# Human serum proteome across the course of major surgery: after anaesthesia induction, end of surgery and first postoperative day

Serum was drawn from patients undergoing elective major surgery, including cardiac surgery with or without cardiopulmonary bypass and orthopaedic surgery. Samples were taken at three points: after induction of anaesthesia, at the end of the operation, and on the first postoperative day in intensive care. The study links surgery to a systemic inflammatory and oxidative-stress state, with myeloid-derived suppressor cells releasing reactive oxygen species that impair cytotoxic T cells.

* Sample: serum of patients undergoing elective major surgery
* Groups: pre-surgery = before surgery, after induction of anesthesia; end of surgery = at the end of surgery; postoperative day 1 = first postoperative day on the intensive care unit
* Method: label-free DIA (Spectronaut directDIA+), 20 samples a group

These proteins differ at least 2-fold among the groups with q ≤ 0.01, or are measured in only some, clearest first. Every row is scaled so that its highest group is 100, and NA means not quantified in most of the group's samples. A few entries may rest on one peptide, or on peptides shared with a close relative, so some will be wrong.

gene_name	pre-surgery	end of surgery	postoperative day 1
SAA1	<1	<1	100
CRP	<1	<1	100
HBA1	11	100	11
HBB	11	100	12
LBP	17	16	100
HBD	13	100	13
PRDX2	13	100	14
CAT	20	100	46
S100A8	19	100	97
S100A9	25	93	100
LRG1	21	26	100
HTRA1	28	33	100
CA1	22	100	23
SERPINA3	42	38	100
VWF	36	75	100
LDHA	39	98	100
TKT	34	87	100
ANG	43	100	39
YWHAB	33	100	53
GSTO1	38	100	65
SEMA4B	45	57	100
GAPDH	36	100	48
ACTB/ACTG1	36	100	74
LDHB	49	91	100
FGG	37	60	100
LTF	41	94	100
HP	100	67	40
PF4/PF4V1	100	39	79
S100A4	40	100	54
MPO	39	76	100
CA2	43	100	50
VCL	48	72	100
ORM1	48	61	100

Serum amyloid A, C-reactive protein, LBP, LRG1 and alpha-1-antichymotrypsin reach their highest levels on the first postoperative day, the classic hepatic acute-phase response. Hemoglobin chains, carbonic anhydrase 1, peroxiredoxin-2 and catalase peak sharply at the end of surgery and fall back the next day. These are red-cell contents, so the pattern most likely reflects hemolysis during surgery (for example from bypass or cell salvage) or during sampling, rather than induced expression of antioxidant enzymes.